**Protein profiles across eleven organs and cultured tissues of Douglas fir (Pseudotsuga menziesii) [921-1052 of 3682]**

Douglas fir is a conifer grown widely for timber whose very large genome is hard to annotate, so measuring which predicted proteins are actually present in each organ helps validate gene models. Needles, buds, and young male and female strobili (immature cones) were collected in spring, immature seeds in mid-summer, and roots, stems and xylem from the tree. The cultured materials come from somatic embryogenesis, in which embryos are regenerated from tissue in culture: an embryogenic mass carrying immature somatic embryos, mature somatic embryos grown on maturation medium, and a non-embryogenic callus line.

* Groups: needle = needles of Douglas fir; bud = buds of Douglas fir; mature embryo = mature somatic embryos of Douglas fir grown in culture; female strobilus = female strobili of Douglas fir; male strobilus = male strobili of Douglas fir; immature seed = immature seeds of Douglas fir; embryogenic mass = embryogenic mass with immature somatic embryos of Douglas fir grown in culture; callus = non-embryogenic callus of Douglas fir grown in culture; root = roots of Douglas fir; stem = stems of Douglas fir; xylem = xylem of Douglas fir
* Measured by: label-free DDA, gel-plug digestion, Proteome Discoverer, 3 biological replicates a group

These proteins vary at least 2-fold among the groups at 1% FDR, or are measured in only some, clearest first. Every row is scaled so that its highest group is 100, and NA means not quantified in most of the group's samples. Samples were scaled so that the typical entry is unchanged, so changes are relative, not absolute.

| id | description | needle | bud | mature embryo | female strobilus | male strobilus | immature seed | embryogenic mass | callus | root | stem | xylem |
| --- | --- | --- | --- | --- | --- | --- | --- | --- | --- | --- | --- | --- |
| PSME_00009289-RA | protochlorophyllide reductase | 28 | 100 | 2 | 82 | 1 | NA | NA | NA | 3 | 8 | NA |
| PSME_00036347-RA | dnaJ homolog subfamily B member 13-like | 20 | 42 | 28 | 35 | 40 | 63 | 4 | 15 | 17 | 100 | 4 |
| PSME_00000102-RA | psbP domain-containing protein 1, chloroplastic isoform X1 | 100 | 5 | 25 | 1 | 18 | 9 | 3 | 3 | NA | 12 | 22 |
| PSME_00031044-RA | dnaJ protein homolog 2-like | 46 | 99 | 33 | 91 | 100 | 25 | 44 | 7 | 83 | 35 | 5 |
| PSME_00008213-RA | histone H2A.1 | 10 | 100 | 64 | 18 | 3 | 8 | 6 | 1 | 10 | 2 | NA |
| PSME_00055465-RA | dihydropyrimidinase | 2 | 1 | 1 | 1 | 2 | NA | NA | 1 | <1 | 22 | 100 |
| PSME_00021429-RA | dihydroxy-acid dehydratase, chloroplastic | 11 | 20 | 23 | 10 | 19 | 18 | 15 | 45 | 10 | 28 | 100 |
| PSME_00006330-RA |  | NA | <1 | 6 | <1 | 1 | 100 | 5 | NA | 11 | <1 | 43 |
| PSME_00001141-RA | cystatin-1 isoform X1 | 3 | 6 | 100 | 4 | NA | 1 | 4 | 3 | 1 | 9 | 10 |
| PSME_00048674-RA | cysteine-rich repeat secretory protein 15 | NA | 2 | NA | NA | 15 | NA | 2 | 100 | 16 | 16 | 11 |
| PSME_00007384-RA | dihydroflavonol-4-reductase-like | 31 | 2 | 100 | NA | NA | 41 | 5 | 56 | NA | 2 | NA |
| PSME_00018088-RA | general transcription factor IIF subunit 2-like | NA | 16 | 100 | 4 | 7 | 20 | 5 | 8 | 9 | 10 | 3 |
| PSME_00048526-RA | ubiquitin-fold modifier-conjugating enzyme 1 | 19 | 27 | 11 | 16 | 62 | 13 | 15 | 7 | 31 | 26 | 100 |
| PSME_00022417-RA | protein FLX-like 1 | 8 | 1 | 100 | 4 | 4 | 47 | 71 | 73 | 8 | 19 | 4 |
| PSME_00020679-RA | glutamate--tRNA ligase, cytoplasmic | 12 | 20 | 63 | 33 | 8 | 100 | 41 | 11 | 7 | 2 | 4 |
| PSME_00003831-RA | formin-1 isoform X1 | 3 | 25 | 100 | 20 | 32 | 83 | 22 | 53 | 24 | 17 | 11 |
| PSME_00036010-RA | heme-binding-like protein At3g10130, chloroplastic | 100 | 3 | 9 | NA | 4 | NA | NA | 17 | 3 | 38 | 66 |
| PSME_00000860-RA | glutathione S-transferase L3-like isoform X1 | 3 | NA | NA | NA | 2 | NA | NA | NA | NA | 18 | 100 |
| PSME_00000673-RA | beta-galactosidase 8 | <1 | NA | 3 | 1 | 100 | 2 | NA | 1 | NA | NA | 2 |
| PSME_00013998-RA | protein transport protein Sec24-like At4g32640 isoform X2 | 9 | 4 | 13 | 11 | 8 | 43 | 100 | 6 | 4 | 18 | 11 |
| PSME_00015327-RA | coatomer subunit beta'-2 | NA | 4 | 17 | 13 | 6 | 100 | 80 | 22 | 8 | 4 | NA |
| PSME_00017628-RA | H/ACA ribonucleoprotein complex subunit 2-like protein | 100 | 50 | NA | 7 | 26 | 42 | NA | NA | 2 | 21 | 12 |
| PSME_00041868-RA | LIM domain-containing protein WLIM2b isoform X1 | 4 | 44 | 7 | 44 | 68 | 3 | 12 | 13 | 100 | 18 | 6 |
| PSME_00043581-RA | GDSL esterase/lipase At4g28780-like | 2 | 43 | NA | 100 | 47 | NA | NA | NA | NA | <1 | NA |
| PSME_00031639-RA | zinc finger CCCH domain-containing protein 14-like | 2 | 89 | 100 | 48 | 23 | 17 | 45 | 45 | 34 | 51 | NA |
| PSME_00013554-RA | 4-alpha-glucanotransferase DPE2 isoform X2 | 60 | 21 | 100 | 29 | 46 | 39 | 67 | 17 | 8 | 39 | 5 |
| PSME_00048381-RA | glycine-rich RNA-binding protein 3, mitochondrial-like | 10 | 2 | 5 | 3 | 27 | NA | 6 | 23 | 4 | 44 | 100 |
| PSME_00035817-RA | ras GTPase-activating protein-binding protein 1 | 3 | 76 | 18 | 44 | 100 | NA | 80 | NA | 24 | 6 | 10 |
| PSME_00030926-RA | uncharacterized oxidoreductase At1g06690, chloroplastic | 100 | NA | NA | 4 | NA | NA | NA | 2 | NA | 31 | 5 |
| PSME_00033087-RA | outer envelope pore protein 24A, chloroplastic-like | 79 | 43 | 5 | 37 | 58 | 12 | 21 | 23 | 47 | 40 | 100 |
| PSME_00000477-RA | chaperone protein ClpB1 | 14 | 11 | 94 | 11 | 3 | 100 | 5 | 26 | 27 | 13 | NA |
| PSME_00052084-RA | photosystem II 22 kDa protein, chloroplastic-like | 100 | 1 | NA | 18 | 2 | NA | 2 | NA | NA | 10 | NA |
| PSME_00042042-RA | plastid lipid-associated protein 3, chloroplastic-like | 59 | 13 | 15 | 10 | 16 | 14 | 10 | 29 | 9 | 28 | 100 |
| PSME_00036809-RA | nucleoside diphosphate kinase 2, chloroplastic | 100 | 54 | 41 | 42 | 31 | 6 | 31 | 73 | 27 | 56 | 44 |
| PSME_00026233-RA | 1,4-dihydroxy-2-naphthoyl-CoA thioesterase 1-like | 100 | 10 | 7 | 12 | 34 | NA | 18 | 44 | 28 | 13 | 11 |
| PSME_00020574-RA | fasciclin-like arabinogalactan protein 4 | NA | 11 | 55 | 8 | 30 | 14 | 5 | 100 | 5 | 4 | NA |
| PSME_00019416-RA | cyprosin | 8 | 4 | 1 | 2 | 100 | 2 | 2 | 2 | 8 | 4 | 1 |
| PSME_00042228-RA | granule-bound starch synthase 1, chloroplastic/amyloplastic-like isoform X3 | 71 | 17 | 16 | 33 | 32 | 15 | 16 | 9 | 27 | 37 | 100 |
| PSME_00007502-RA | mannose-1-phosphate guanyltransferase alpha isoform X1 | 3 | 11 | 25 | 100 | 25 | 14 | 73 | 59 | 22 | 10 | NA |
| PSME_00047031-RA | ras-related protein Rab11A | 6 | 62 | 30 | 85 | 61 | 26 | 83 | 31 | 97 | 31 | 100 |
| PSME_00048781-RA | aminoacylase-1 isoform X1 | 15 | 13 | 8 | 13 | 12 | 11 | 9 | 14 | 15 | 30 | 100 |
| PSME_00000946-RA | 4-hydroxy-3-methylbut-2-en-1-yl diphosphate synthase, chloroplastic | 46 | 32 | 4 | 100 | 11 | 3 | 8 | 19 | 7 | 22 | NA |
| PSME_00002720-RA | 40S ribosomal protein S14 | 17 | 68 | 31 | 69 | 39 | NA | 23 | 8 | 52 | 23 | 100 |
| PSME_00030167-RA | momilactone A synthase-like | NA | 16 | 26 | 6 | 5 | NA | 23 | 100 | 47 | 23 | 6 |
| PSME_00014711-RA | cytochrome b-c1 complex subunit 7-2-like, partial | 9 | 14 | 2 | 4 | 25 | 44 | 63 | 89 | 92 | 100 | 30 |
| PSME_00023683-RA | importin subunit beta-1 | NA | NA | 2 | 27 | NA | 15 | 41 | 100 | 15 | 8 | NA |
| PSME_00023988-RA | protein MOTHER of FT and TF 1 | NA | <1 | 100 | NA | <1 | NA | NA | NA | 1 | NA | NA |
| PSME_00002038-RA | protein disulfide-isomerase | 8 | 14 | 15 | 17 | 23 | 46 | 13 | 10 | 20 | 23 | 100 |
| PSME_00015026-RA | UDP-glucuronic acid decarboxylase 5 | 2 | 23 | 11 | 20 | 100 | 28 | 15 | 15 | 27 | 6 | 14 |
| PSME_00008343-RA | heterogeneous nuclear ribonucleoprotein F-like | 40 | 100 | 71 | 68 | 52 | 9 | 78 | 68 | 49 | 68 | 76 |
| PSME_00007049-RA | ADP,ATP carrier protein 1, mitochondrial-like | 8 | 4 | 14 | 7 | 8 | 29 | 100 | 83 | 20 | 8 | NA |
| PSME_00025997-RA | peptide methionine sulfoxide reductase B5-like isoform X1 | 100 | 44 | 5 | 6 | 22 | NA | 8 | 20 | 30 | 52 | 81 |
| PSME_00047374-RA | Putative arsenical pump-driving ATPase | 100 | 7 | 11 | NA | 3 | NA | 4 | 11 | 2 | 4 | NA |
| PSME_00009432-RA | histone H2B.3 | NA | 5 | 100 | 5 | NA | 1 | 1 | NA | NA | <1 | NA |
| PSME_00000094-RA | DNA replication licensing factor MCM2 | NA | 100 | 14 | 47 | 3 | NA | 36 | 11 | 6 | 3 | NA |
| PSME_00001372-RA | heterogeneous nuclear ribonucleoprotein 1-like | NA | 1 | 78 | 2 | 3 | NA | 100 | 3 | 2 | 2 | NA |
| PSME_00017753-RA | glycerophosphodiester phosphodiesterase GDPDL3 isoform X1 | NA | 4 | 13 | 4 | 13 | 13 | 100 | 62 | 42 | 7 | 19 |
| PSME_00005683-RA | calreticulin-like | 6 | 44 | 28 | 34 | 100 | 42 | 36 | 26 | 43 | 16 | 6 |
| PSME_00033862-RA | cell division cycle protein 48 homolog | 87 | 66 | 18 | 100 | 79 | 17 | 19 | 7 | 28 | 48 | NA |
| PSME_00016249-RA | thiamine thiazole synthase 2, chloroplastic-like | 64 | 62 | 100 | 70 | NA | 11 | 7 | <1 | 11 | 65 | 58 |
| PSME_00010666-RA | Nuclear transport factor 2 family protein, putative | 5 | NA | 15 | 2 | <1 | 19 | 3 | 17 | 6 | 9 | 100 |
| PSME_00037795-RA | membrane steroid-binding protein 2-like | 33 | 22 | 21 | 22 | 30 | 27 | 10 | 12 | 27 | 46 | 100 |
| PSME_00002506-RA | intracellular hyaluronan-binding protein 4 isoform X1 | NA | 2 | 100 | NA | 4 | 16 | 63 | 61 | 4 | 4 | NA |
| PSME_00055424-RA | fruit protein pKIWI501-like | NA | 3 | NA | 6 | 9 | 27 | NA | 3 | 10 | 3 | 100 |
| PSME_00056689-RA | eukaryotic translation initiation factor 3 subunit G | 46 | 100 | 37 | 86 | 80 | 37 | 40 | 27 | 52 | 55 | 8 |
| PSME_00005676-RA | 14-3-3-like protein GF14 iota isoform X2 | NA | <1 | 3 | NA | NA | 3 | 48 | 100 | 6 | 14 | NA |
| PSME_00027043-RA | glucan endo-1,3-beta-glucosidase 3 isoform X2 | NA | 62 | 30 | 17 | 11 | NA | 92 | 100 | 20 | 4 | 29 |
| PSME_00032016-RA | major allergen Pru ar 1 | 100 | 2 | NA | NA | NA | NA | NA | 7 | NA | 12 | NA |
| PSME_00046546-RA | geranylgeranyl diphosphate reductase, chloroplastic | 100 | 24 | 92 | 53 | NA | 11 | 3 | 16 | 7 | 19 | NA |
| PSME_00002566-RA | dihydrolipoyllysine-residue acetyltransferase component 4 of pyruvate dehydrogenase complex, chloroplastic | 8 | 13 | 38 | 23 | 100 | 61 | 48 | 11 | 20 | 6 | 21 |
| PSME_00044321-RA | isoflavone reductase-like protein | 42 | 19 | 33 | 14 | 25 | 99 | 8 | 41 | 39 | 87 | 100 |
| PSME_00011739-RA | outer envelope protein 64, mitochondrial | 41 | 26 | 11 | 16 | 27 | 100 | 17 | 22 | 12 | 2 | NA |
| PSME_00005145-RA | ultraviolet-B receptor UVR8 | 7 | 78 | 29 | 100 | 48 | 6 | 34 | 8 | NA | 15 | 24 |
| PSME_00032976-RA | putative quinone-oxidoreductase homolog, chloroplastic | 100 | 7 | 39 | <1 | 8 | 3 | 7 | 19 | 2 | 3 | NA |
| PSME_00010813-RA | patellin-3-like isoform X1 | NA | 8 | 10 | 4 | 100 | NA | 3 | 2 | 37 | NA | 6 |
| PSME_00031220-RA | Phosphosulfolactate synthase | 6 | 4 | 74 | 3 | 4 | 33 | 3 | 26 | 21 | 25 | 100 |
| PSME_00034549-RA | nicastrin | 27 | 64 | 32 | 54 | 100 | 4 | 79 | 24 | 39 | 29 | 36 |
| PSME_00010331-RA | isocitrate lyase-like | NA | NA | 1 | NA | NA | 100 | 3 | 2 | NA | NA | NA |
| PSME_00018336-RA | alpha-galactosidase | NA | 57 | 31 | 12 | 12 | 30 | 38 | 27 | 2 | 19 | 100 |
| PSME_00022329-RA | omega-hydroxypalmitate O-feruloyl transferase | 16 | NA | 100 | NA | NA | 15 | 4 | 3 | 35 | 13 | 8 |
| PSME_00045612-RA | ABC transporter F family member 4-like | 62 | 82 | 100 | 86 | 50 | 66 | 41 | 3 | 36 | 9 | NA |
| PSME_00048296-RA | protein HOTHEAD-like | 5 | 5 | NA | 1 | 5 | NA | NA | NA | NA | 15 | 100 |
| PSME_00001343-RA | beta-galactosidase 8 | NA | NA | 3 | NA | NA | 100 | NA | 77 | NA | 1 | NA |
| PSME_00007531-RA | translationally-controlled tumor protein homolog | 6 | 29 | 18 | 29 | 31 | 59 | 100 | 47 | 41 | 14 | 8 |
| PSME_00002690-RA | L-ascorbate oxidase homolog | NA | NA | NA | NA | 100 | NA | NA | 1 | NA | NA | NA |
| PSME_00035770-RA | nuclear pore complex protein NUP50A | 37 | 100 | 40 | 55 | 34 | 6 | 30 | 16 | 28 | 38 | 42 |
| PSME_00002244-RA | Localized to the inner membrane of the chloroplast | 9 | NA | 93 | NA | NA | 100 | 3 | 9 | 2 | 5 | NA |
| PSME_00055729-RA | 17.4 kDa class III heat shock protein | 8 | 2 | 100 | NA | 17 | 36 | NA | 2 | 12 | 15 | NA |
| PSME_00042086-RA | proton pump-interactor 1 | 3 | 4 | 12 | 11 | 3 | 100 | 18 | 28 | 20 | 3 | NA |
| PSME_00042060-RA | beta-D-xylosidase 4 | NA | NA | NA | NA | NA | NA | 2 | 100 | 6 | 32 | NA |
| PSME_00056674-RA | cysteine-rich repeat secretory protein 15-like isoform X1 | NA | NA | NA | NA | NA | NA | NA | <1 | NA | 100 | NA |
| PSME_00009115-RA | heparanase-like protein 3 isoform X1 | 16 | 14 | 2 | NA | 16 | NA | 5 | 19 | 9 | 50 | 100 |
| PSME_00019300-RA | WEB family protein At3g02930, chloroplastic | NA | 29 | 11 | 60 | 25 | NA | 19 | 4 | 100 | 3 | NA |
| PSME_00005438-RA | 60S ribosomal protein L17-2 | 60 | 100 | 87 | 100 | 7 | 83 | 26 | 7 | 51 | 28 | NA |
| PSME_00036403-RA | long chain acyl-CoA synthetase 9, chloroplastic-like | 36 | 17 | 100 | 9 | 18 | 41 | 24 | 20 | 9 | 26 | 11 |
| PSME_00053276-RA | heterogeneous nuclear ribonucleoprotein 1-like | NA | 1 | 100 | NA | 7 | NA | 53 | 37 | 3 | 11 | NA |
| PSME_00004761-RA | salicylate carboxymethyltransferase | 44 | NA | NA | 28 | 3 | 100 | 2 | 28 | 4 | 9 | 7 |
| PSME_00025994-RA | alpha-galactosidase | NA | 2 | NA | NA | 76 | NA | NA | 73 | NA | 100 | 18 |
| PSME_00003919-RA | GDP-mannose 3,5-epimerase 2 | 12 | NA | NA | NA | 3 | NA | 6 | 27 | 100 | 1 | NA |
| PSME_00001217-RA | putative formamidase C869.04 isoform X4 | 32 | 7 | NA | 3 | 6 | 6 | NA | 11 | 3 | 100 | 64 |
| PSME_00027296-RA | ATP-dependent Clp protease proteolytic subunit 5, chloroplastic-like isoform X1 | 100 | 23 | 11 | 9 | 14 | 12 | 11 | 22 | 15 | 40 | 24 |
| PSME_00047769-RA | glyoxylate/succinic semialdehyde reductase 1 | 10 | 8 | 19 | 2 | 3 | 49 | 39 | 100 | 21 | 20 | 5 |
| PSME_00006195-RA | 26S proteasome non-ATPase regulatory subunit 12 homolog A isoform X1 | 15 | 12 | 56 | 14 | 8 | 76 | 94 | 97 | 100 | 70 | 29 |
| PSME_00003734-RA | aldo-keto reductase family 4 member C9 | 69 | 18 | 7 | 18 | 19 | NA | 46 | 4 | 100 | 23 | 2 |
| PSME_00042913-RA | DPP6 N-terminal domain-like protein | 15 | 4 | 31 | 4 | 8 | 13 | 12 | 100 | 5 | 10 | NA |
| PSME_00007206-RA | protein BONZAI 1-like | 12 | 41 | 10 | 28 | 41 | 11 | 4 | 51 | 43 | 38 | 100 |
| PSME_00040542-RA | ras-related protein RABA1f | 4 | 24 | 56 | 29 | 34 | 38 | 100 | 78 | 24 | 23 | 50 |
| PSME_00019307-RA | serine hydroxymethyltransferase 4 | 43 | 100 | 2 | 83 | 45 | 39 | 21 | 9 | 29 | 27 | 45 |
| PSME_00025463-RA | peptidyl-prolyl cis-trans isomerase CYP20-2, chloroplastic | 100 | 32 | 19 | 21 | 18 | 12 | 10 | 22 | 15 | 34 | 39 |
| PSME_00031568-RA | quinone oxidoreductase PIG3 | 40 | 9 | 37 | 11 | 17 | 29 | 14 | 24 | 23 | 31 | 100 |
| PSME_00044892-RA | splicing factor 3B subunit 3 | 34 | 14 | 52 | 43 | 7 | 10 | 100 | 34 | 5 | 29 | 12 |
| PSME_00033216-RA | glucose-1-phosphate adenylyltransferase | 100 | 22 | 35 | 23 | 29 | 12 | 14 | 12 | 17 | 70 | 87 |
| PSME_00023262-RA | V-type proton ATPase subunit E | 10 | 8 | 10 | 20 | 62 | 17 | 94 | 100 | 72 | 38 | 4 |
| PSME_00024827-RA | stress-related protein-like | NA | NA | 8 | NA | 100 | 25 | 4 | 8 | 10 | 2 | 5 |
| PSME_00018509-RA | U3 small nucleolar RNA-associated protein 15 homolog | NA | 100 | 43 | 57 | 16 | NA | 61 | 3 | 19 | NA | NA |
| PSME_00043094-RA | galactose oxidase-like | NA | NA | 3 | 1 | 100 | NA | NA | NA | 10 | NA | 14 |
| PSME_00025892-RA | far upstream element-binding protein 1-like | 6 | 5 | 90 | 3 | 17 | NA | 100 | 11 | 2 | 10 | 5 |
| PSME_00028698-RA | psbP domain-containing protein 6, chloroplastic | 100 | 8 | 2 | 3 | NA | NA | 4 | NA | NA | 21 | NA |
| PSME_00046314-RA | 50S ribosomal protein L18, chloroplast precursor, putative | 100 | 7 | 2 | 20 | 2 | NA | NA | NA | NA | 10 | NA |
| PSME_00034882-RA | omega-hydroxypalmitate O-feruloyl transferase-like | NA | NA | NA | NA | 100 | 3 | <1 | NA | NA | <1 | 2 |
| PSME_00031819-RA | glutathione S-transferase omega-like 2 | 49 | 8 | 7 | 5 | 4 | 35 | 20 | 100 | 53 | 17 | 13 |
| PSME_00002432-RA | ATPase family AAA domain-containing protein 3-like | 44 | 10 | 27 | 8 | 32 | 24 | 25 | 39 | 33 | 55 | 100 |
| PSME_00006291-RA | adenylate kinase 4 | 100 | 64 | 16 | 46 | 65 | 32 | 20 | 22 | 76 | 74 | 8 |
| PSME_00017758-RA | Plastid developmental protein DAG | 100 | 39 | 19 | 47 | 33 | NA | 9 | 9 | 7 | 29 | 5 |
| PSME_00006885-RA | bifunctional dihydroflavonol 4-reductase/flavanone 4-reductase | 100 | 1 | 3 | NA | <1 | NA | NA | NA | NA | 5 | NA |
| PSME_00015659-RA | dihydrolipoyl dehydrogenase 2, chloroplastic | 12 | 28 | 60 | 31 | 100 | 75 | 31 | 33 | 36 | 11 | 29 |
| PSME_00048785-RA | WW domain-containing protein C11B10.08 isoform X3 | NA | NA | 13 | NA | 100 | 1 | 31 | 93 | 36 | NA | NA |
| PSME_00051263-RA | homogentisate 1,2-dioxygenase | 14 | 4 | 6 | 2 | 18 | 29 | 9 | 100 | 9 | 20 | 64 |
| PSME_00008030-RA | 17.1 kDa class II heat shock protein-like | NA | 2 | 24 | 5 | 3 | 100 | 7 | 4 | 8 | NA | NA |
| PSME_00029205-RA | formyltetrahydrofolate deformylase 1, mitochondrial isoform X1 | 100 | 2 | NA | 1 | NA | NA | 3 | 6 | NA | 17 | 6 |
| PSME_00045315-RA | protein CYPRO4 | 11 | 7 | 48 | 7 | 8 | 10 | 11 | 11 | 23 | 100 | NA |
| PSME_00032528-RA | 60S ribosomal protein L36-2-like | NA | 35 | 23 | 33 | 5 | 100 | 18 | 2 | 7 | 8 | NA |